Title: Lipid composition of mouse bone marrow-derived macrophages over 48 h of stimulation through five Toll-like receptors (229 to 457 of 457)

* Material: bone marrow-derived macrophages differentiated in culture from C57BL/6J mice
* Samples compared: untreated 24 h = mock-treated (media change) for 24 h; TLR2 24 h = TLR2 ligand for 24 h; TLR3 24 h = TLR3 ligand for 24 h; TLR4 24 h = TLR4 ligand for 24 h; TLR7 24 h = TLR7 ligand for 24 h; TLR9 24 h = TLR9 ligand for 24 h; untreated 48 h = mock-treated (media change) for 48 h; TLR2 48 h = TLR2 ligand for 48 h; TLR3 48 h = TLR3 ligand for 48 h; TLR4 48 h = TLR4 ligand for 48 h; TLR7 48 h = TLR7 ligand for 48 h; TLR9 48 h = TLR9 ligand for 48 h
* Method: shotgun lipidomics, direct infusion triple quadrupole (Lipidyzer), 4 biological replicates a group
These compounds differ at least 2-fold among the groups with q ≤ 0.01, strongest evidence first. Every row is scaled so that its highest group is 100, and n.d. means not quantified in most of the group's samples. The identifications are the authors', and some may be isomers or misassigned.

Metabolite	untreated 24 h	TLR2 24 h	TLR3 24 h	TLR4 24 h	TLR7 24 h	TLR9 24 h	untreated 48 h	TLR2 48 h	TLR3 48 h	TLR4 48 h	TLR7 48 h	TLR9 48 h
PE 16:0/14:0	26	58	31	36	87	74	14	67	18	43	100	86
DG 16:0_16:0	24	66	11	27	100	84	12	47	17	23	81	48
PC 18:1/16:1	42	62	30	38	75	68	21	65	16	30	100	80
LPE 16:1	32	43	20	20	65	60	29	68	16	18	100	84
TG 16:1_35:1	32	38	42	36	31	40	12	44	84	100	94	50
PE 16:0/18:1	39	65	28	42	80	72	19	83	16	41	100	86
TG 15:0_30:0	16	30	25	29	32	36	11	41	45	97	100	53
DG 14:0_16:0	25	63	12	22	89	80	11	49	16	26	100	59
PE P-16:1/18:1	32	48	29	34	59	54	24	74	17	31	100	86
PE 16:0/20:4	37	74	29	50	100	85	22	79	17	52	100	85
PE P-16:0/18:0	37	55	29	34	69	59	25	79	17	35	100	83
LPC 16:1	60	62	29	25	85	76	37	57	15	25	100	83
LPE 18:1	57	68	26	35	90	82	47	92	18	35	100	97
TG 18:2_34:2	13	16	25	19	19	18	8	18	100	44	28	17
DG 20:0_20:0	11	13	50	33	19	32	13	16	100	49	25	23
PE O-16:0/18:0	43	69	22	44	87	71	15	67	16	31	100	81
TG 16:1_36:0	31	39	37	45	35	37	14	30	82	100	53	33
PE 14:0/20:4	31	64	30	48	83	72	20	81	17	48	100	95
HexCer with a 22:1 acyl chain	28	44	51	22	54	51	22	84	21	24	67	100
HexCer with a 24:1 acyl chain	26	53	69	36	76	66	21	83	40	46	94	100
PC 15:0/16:1	45	89	40	56	100	88	20	70	18	45	99	89
TG 16:1_38:2	28	32	40	34	22	32	13	33	100	80	61	38
PC 14:0/18:1	46	61	62	63	72	66	21	71	37	61	100	83
PC 18:0/16:1	35	49	39	38	61	58	21	59	24	39	100	72
LPE 18:2	43	47	27	40	71	68	40	80	18	41	100	82
PC 16:0/14:0	49	84	41	58	100	91	22	57	26	56	71	68
PE P-16:0/18:3	47	55	31	42	81	69	36	64	13	28	100	70
PE 16:0/16:0	37	85	42	51	100	93	22	80	33	49	96	86
PE P-18:1/16:0	79	94	61	58	92	95	51	100	22	40	79	95
PE 18:1/20:4	57	88	40	59	100	95	39	90	21	50	88	90
PE P-18:0/16:0	87	95	66	66	95	100	45	88	21	51	99	95
PE 16:0/20:3	56	74	29	46	98	93	26	71	17	49	100	76
Hex2Cer 24:0	18	23	36	33	48	31	38	96	54	50	100	100
PE P-16:0/20:1	46	56	37	44	64	58	35	91	22	48	100	87
PC 18:0/20:4	33	27	88	68	30	31	50	24	100	72	26	22
PC 16:0/12:0	31	64	43	50	100	85	15	51	29	46	79	61
PC 14:0/22:4	18	24	70	36	23	23	18	23	100	32	26	26
PC 17:0/16:1	41	72	36	56	92	73	20	66	19	45	100	77
Cer 18:1;O2/16:0	23	55	88	86	86	62	31	75	60	63	100	88
Cer 18:1;O2/24:1	24	25	100	49	39	30	28	41	82	65	68	50
PE 16:0/20:2	61	83	40	53	97	89	36	79	19	55	100	73
PE O-16:0/20:2	73	70	39	47	77	72	38	74	17	39	100	75
TG 17:0_34:2	30	49	40	41	40	55	13	39	85	100	69	53
PE 18:2/16:1	40	56	34	38	69	64	28	70	22	42	100	77
PE 18:0/16:0	37	64	37	49	75	67	24	78	28	47	100	81
PE P-16:0/20:2	57	69	43	46	78	71	46	78	22	47	100	80
PE P-18:1/18:2	36	51	34	44	66	58	28	65	25	56	100	79
PE 18:1/20:2	84	90	52	72	95	97	68	92	20	63	100	89
PE P-18:1/18:1	46	59	39	47	67	61	33	91	26	45	100	94
PC 16:0/18:3	53	68	43	47	100	74	19	45	19	36	60	39
PC 12:0/18:1	38	73	35	52	92	81	22	69	21	35	100	78
TG 14:1_34:1	31	55	46	30	44	51	17	38	100	70	78	48
TG 17:0_30:0	22	38	40	42	36	43	17	31	60	100	54	36
DG 16:0_18:1	30	45	19	23	67	62	24	56	26	33	100	82
HexCer with a 24:0 acyl chain	35	67	53	41	95	81	27	85	33	45	100	93
PE 18:1/20:3	81	83	38	57	96	100	45	77	18	48	85	79
PE P-18:0/18:1	47	62	42	55	72	65	34	81	27	55	100	87
PE P-18:1/18:0	63	76	57	61	80	75	41	95	21	56	100	97
HexCer 18:1;O2/18:0	39	49	65	37	64	61	32	91	27	36	75	100
PE 18:0/18:3	52	69	45	66	100	90	26	69	21	49	97	72
FA 22:6	35	30	58	50	32	31	77	53	100	76	54	52
FA 22:4	36	30	54	45	37	36	78	50	100	62	56	54
PC 16:0/22:4	28	37	78	55	54	44	27	34	100	58	40	34
DG 18:1_18:1	36	36	18	25	52	52	30	60	19	35	92	100
PE O-18:0/18:1	48	71	53	76	82	81	28	80	35	71	100	86
PC 16:0/18:1	45	61	60	66	76	69	30	71	48	73	100	79
TG 16:1_36:7	27	37	37	45	35	36	14	38	69	100	72	38
PE 18:1/20:1	61	68	53	67	78	76	46	97	26	65	100	99
PE P-18:0/18:0	44	61	44	57	76	65	28	81	28	63	100	84
PC 18:0/22:5	34	33	100	81	38	37	44	32	86	88	37	27
FA 22:5	32	31	59	51	36	37	74	53	100	73	56	57
PE 16:0/20:1	57	79	52	69	92	81	32	95	27	68	100	88
PC 14:0/18:2	57	75	88	94	90	81	27	74	66	79	100	82
PE 18:0/14:0	39	56	49	49	81	67	21	77	32	48	100	95
PE 16:0/22:4	45	77	48	63	100	85	25	69	35	60	87	72
PC 18:0/20:3	43	31	100	82	34	35	59	35	73	85	38	32
PE O-18:0/16:0	74	87	62	77	96	98	40	80	28	57	100	92
PC 18:0/22:4	30	29	100	69	34	30	41	28	99	76	28	28
Cer 18:1;O2/22:1	28	38	98	47	47	45	33	83	69	56	91	100
PE 18:0/18:2	40	69	45	63	83	77	27	66	34	75	100	71
PC 14:0/20:4	29	33	82	53	37	38	32	35	100	55	38	34
PC 16:0/22:6	52	71	69	95	84	82	30	44	67	100	54	49
PE P-18:1/20:1	55	62	50	57	67	63	43	100	27	63	97	99
Cer 18:1;O2/24:0	39	62	84	75	91	71	32	64	67	72	100	73
PE P-18:1/20:2	62	71	49	55	80	73	53	88	27	55	100	88
PE O-18:0/18:2	42	69	48	65	84	81	27	64	31	69	100	74
PC 18:2/16:1	57	79	59	59	95	90	39	72	35	46	100	81
Cer 18:1;O2/18:0	28	37	77	73	44	45	41	91	66	80	93	100
PC 16:0/18:2	53	79	75	89	100	91	35	69	55	91	90	72
TG 12:0_34:0	32	42	54	44	42	57	17	34	95	100	68	52
HexCer 18:1;O2/20:0	54	60	76	43	75	73	41	95	35	44	80	100
DG 14:0_18:1	33	40	24	22	62	61	22	57	33	39	100	82
LPC 16:0	62	69	34	41	100	80	48	50	30	43	69	55
SM 18:1;O2/14:0	64	82	63	68	100	91	42	58	36	43	71	65
HexCer with a 22:0 acyl chain	46	65	74	45	84	80	37	99	43	46	83	100
PC 18:1/20:4	51	52	89	67	54	55	60	38	100	66	36	35
PE O-16:0/22:1	68	78	47	65	93	84	45	87	25	43	100	81
TG 22:5_36:4	23	27	47	27	23	34	15	32	100	56	54	39
DG 18:0_18:1	28	33	20	31	53	49	23	53	29	50	100	84
TG 12:0_34:2	38	59	28	27	50	83	18	52	23	44	100	79
PE 15:0/18:1	55	91	52	61	90	95	27	100	24	47	81	93
PC 14:0/22:5	29	30	94	57	39	35	27	34	100	53	43	33
PC 17:0/20:4	39	46	94	100	52	49	40	35	99	92	26	34
TG 12:0_32:1	29	51	26	24	54	74	14	48	30	41	100	64
PC 16:0/20:1	51	59	100	96	73	65	37	70	81	100	98	78
PC 18:0/22:6	43	42	81	98	43	47	37	31	72	100	37	31
PC 15:0/18:1	54	72	100	92	79	80	33	68	66	81	71	72
PE 18:0/18:1	47	67	56	73	80	73	34	83	50	83	100	84
PE P-18:0/18:2	41	59	43	51	75	69	35	60	30	64	100	73
PC 18:0/14:0	49	60	100	88	69	61	32	57	63	66	69	59
PC 16:0/22:5	38	56	90	78	68	62	35	43	100	83	51	45
FA 16:1	38	40	36	37	52	55	40	63	51	53	100	86
PE 18:0/20:5	32	59	36	50	70	77	25	56	19	59	100	66
PC 20:0/16:1	39	57	51	46	73	67	24	58	26	43	100	66
LPE 18:0	43	57	37	43	93	72	53	72	41	51	100	76
FA 20:3	40	35	55	46	45	48	70	56	100	68	72	68
PC 17:0/18:1	44	63	87	97	71	71	36	63	69	100	76	69
LPE 17:0	38	56	32	41	100	81	39	65	30	47	84	71
PC 14:0/20:1	50	55	100	87	62	62	27	67	61	80	95	83
PE 16:0/22:6	44	83	48	61	90	90	31	71	36	69	100	68
PE P-16:0/22:2	76	90	61	62	95	94	65	90	33	56	100	85
FA 18:1	53	41	44	46	48	49	59	75	64	68	100	93
PC 18:0/20:0	37	40	86	61	40	41	35	31	100	65	43	32
PE P-16:0/22:1	63	79	52	61	87	81	54	99	34	55	100	94
TG 12:0_34:1	46	66	46	42	48	87	22	55	51	82	100	76
PE P-18:1/20:5	36	53	40	45	56	64	35	66	19	42	100	83
Cer 18:0;O2/16:0	26	64	85	97	77	70	29	82	61	82	100	91
PE 17:0/18:1	49	90	52	68	95	100	30	88	34	74	87	85
PC 16:0/20:4	48	59	82	80	72	68	45	44	100	88	47	42
LPC 20:4	39	31	94	47	42	51	88	29	100	45	36	37
PE 16:0/17:0	45	75	44	52	92	90	26	97	30	65	100	99
CE 18:3	21	32	59	45	43	41	20	33	100	57	38	40
PC 17:0/18:2	40	51	87	100	71	60	32	41	72	94	42	42
PE 17:0/20:4	51	89	55	80	100	98	30	82	39	82	71	66
PC 18:0/18:2	47	45	99	92	54	52	44	54	78	100	63	49
PC 18:0/18:1	49	48	82	83	57	55	44	76	63	100	98	79
PC 18:0/20:1	44	39	68	80	47	44	36	73	42	100	89	75
PE 18:0/22:4	43	64	85	92	79	68	36	58	74	100	74	61
FA 20:4	42	40	55	53	53	54	72	69	100	79	85	86
PE 17:0/22:6	46	88	75	89	93	89	28	67	56	100	61	62
FA 20:2	57	42	62	60	48	46	75	69	100	83	79	70
PC 16:0/16:0	47	82	47	61	100	89	45	48	43	59	59	53
Cer 18:1;O2/20:0	34	39	77	57	48	55	40	85	59	77	90	100
TG 12:0_36:4	46	71	41	48	63	100	24	57	30	82	100	73
Cer 18:0;O2/24:1	31	37	100	57	43	39	33	55	87	76	77	58
PE 18:0/15:0	50	84	73	84	89	100	30	88	48	84	77	81
PC 18:0/20:2	42	37	69	76	40	37	48	50	37	100	55	45
PE P-16:0/20:5	35	48	43	40	57	65	35	51	20	41	100	69
PE 17:0/22:5	52	85	82	97	93	91	30	65	57	100	85	65
PC 14:0/20:3	45	46	100	70	50	49	37	47	83	74	59	48
TG 18:2_35:2	39	52	75	66	59	54	40	53	100	79	66	56
PC 18:1/20:3	60	47	100	82	48	50	65	45	71	70	42	40
Cer 18:1;O2/22:0	41	47	100	65	61	61	41	87	82	75	94	93
DG 18:1_22:4	41	60	35	42	78	70	34	73	34	49	100	98
PC 16:0/20:5	61	78	86	96	98	90	35	70	52	100	78	75
TG 20:4_36:4	32	45	59	57	48	48	37	44	100	61	52	44
PC 18:1/22:4	44	51	91	69	54	51	45	44	100	64	40	39
LPC 14:0	81	69	53	57	92	92	44	70	29	51	100	84
PE 17:0/20:3	48	83	54	85	100	97	28	75	43	93	74	73
PC 18:2/20:4	54	53	98	63	61	53	66	39	100	51	40	38
PE P-16:0/20:3	61	59	47	51	79	75	55	66	32	54	100	75
PC 20:0/18:1	53	61	96	90	76	75	38	69	70	98	100	85
PC 14:0/20:2	45	44	100	71	56	51	31	53	69	75	63	55
FA 14:0	50	56	57	59	65	73	43	70	70	72	100	87
PC 15:0/18:2	55	82	86	100	94	90	33	56	73	75	56	58
PC 18:0/18:0	51	53	85	87	61	63	46	70	67	100	89	72
PE O-18:0/22:4	46	52	92	95	60	58	49	45	100	78	53	48
PE O-16:0/20:3	70	61	43	50	79	73	51	61	32	45	100	74
PE 17:0/22:4	41	82	82	100	94	81	31	61	67	93	67	57
TG 12:0_36:3	57	84	43	52	64	100	26	54	40	72	80	83
PE 18:1/22:4	64	86	69	83	100	92	46	78	41	69	89	83
TG 14:1_36:2	42	47	65	48	39	63	31	42	100	82	75	52
PE P-18:1/20:3	65	67	50	57	84	79	63	80	35	56	100	86
PE 18:1/22:6	64	94	59	72	92	100	48	82	38	65	89	73
FA 15:0	43	59	71	69	74	82	54	71	91	83	100	93
Cer 18:0;O2/24:0	38	63	78	76	77	65	31	71	71	80	100	71
PC 18:1/20:1	55	58	85	89	67	67	44	83	63	90	100	92
PC 18:1/18:3	87	86	67	58	100	83	36	58	33	47	59	51
PE 18:0/18:0	55	73	95	87	87	79	47	78	89	83	100	81
PE O-18:0/20:1	62	55	67	100	62	64	41	69	42	77	99	73
PE 18:0/17:0	49	79	59	73	91	92	33	83	59	91	100	86
PC 16:0/20:2	56	67	86	92	78	71	46	67	69	100	79	69
PC 18:1/22:5	59	62	100	84	65	68	50	50	88	75	48	44
PE P-18:0/20:1	69	72	69	85	76	74	54	94	46	99	100	90
PE 18:0/20:1	51	60	82	85	68	62	46	77	66	100	88	74
PE O-18:0/18:0	51	73	77	85	82	81	37	83	58	74	100	83
DG 16:0_18:0	34	58	40	46	73	73	25	49	47	51	100	54
Cer 18:0;O2/22:0	39	57	94	75	54	61	35	96	85	85	88	100
PE P-18:0/22:6	53	61	100	88	64	67	51	43	98	83	64	45
PE P-18:0/18:3	65	79	56	66	99	90	49	75	34	62	100	71
LPC 18:1	100	69	63	51	90	84	78	69	47	52	99	95
TG 12:0_36:2	68	74	53	53	52	100	31	64	32	77	91	83
PE 18:2/20:3	77	84	54	74	100	97	51	64	35	46	78	62
DG 16:0_18:2	43	51	36	46	82	70	41	62	49	44	100	78
PE P-18:0/20:2	74	79	74	76	95	83	64	78	45	85	100	81
Cer 18:1;O2/14:0	39	79	76	82	99	84	42	79	56	66	100	100
PE 18:0/22:6	49	75	84	90	80	85	44	66	82	100	87	59
DG 18:0_22:6	32	32	54	56	53	58	35	56	86	100	71	63
PE 18:0/20:4	58	82	75	91	100	89	49	80	59	92	92	82
DG 18:1_20:1	32	36	32	32	45	52	38	62	50	52	100	88
TG 12:0_36:1	47	52	61	53	42	72	28	42	50	100	69	59
PC 16:0/22:1	52	72	94	100	83	78	32	67	65	83	72	60
PC 18:1/22:6	71	73	75	87	87	83	48	55	63	100	60	53
PE P-18:1/22:1	65	78	64	67	84	79	64	100	44	63	96	93
TG 18:1_29:1	35	52	57	55	53	56	35	54	79	80	100	59
PE 18:2/18:2	65	91	58	71	100	100	46	63	52	83	86	70
PE P-18:2/18:2	46	65	52	51	72	73	38	66	38	65	100	67
PE 18:2/20:1	56	82	61	82	93	95	46	94	52	78	100	96
PE O-16:0/20:5	37	50	43	46	53	59	39	46	28	38	100	60
TG 14:1_36:1	47	51	82	61	48	62	45	40	100	94	65	53
LPE 20:3	66	55	48	58	76	64	100	91	54	65	87	84
PE O-18:0/22:6	53	69	98	100	67	76	48	57	94	86	76	57
DG 16:0_20:4	55	57	59	46	95	100	40	57	56	72	86	87
PE O-18:0/20:5	44	61	73	78	69	85	37	58	46	76	100	74
PC 18:2/20:1	55	60	100	79	67	66	45	60	82	76	69	59
PC 18:0/20:5	47	53	100	98	51	60	44	49	52	89	55	44
PE 14:0/22:4	50	80	62	77	100	95	36	82	51	67	98	99
PE 18:1/22:1	65	83	82	85	92	99	57	95	49	69	100	96
PE O-18:0/22:1	52	61	72	100	65	61	41	57	53	78	70	62
DG 18:1_20:4	67	56	53	45	88	100	57	58	40	61	76	87
DG 18:0_18:2	44	40	54	63	58	57	57	72	61	61	100	95
PE 18:0/22:2	55	72	81	75	71	72	47	73	59	100	87	66
FA 22:2	52	49	62	53	53	53	58	63	100	62	83	68
PE P-18:1/22:2	80	98	80	72	100	90	80	91	48	57	84	90
PC 18:1/20:5	66	74	100	84	71	74	49	64	46	67	58	56
PE P-18:0/20:5	46	64	73	72	78	87	50	53	47	74	100	66
DG 16:0_22:6	47	56	56	56	77	78	49	56	91	100	86	76
DG 18:1_22:6	46	53	66	61	83	74	73	74	100	96	89	78
FA 20:5	37	43	51	37	38	36	28	43	100	40	45	38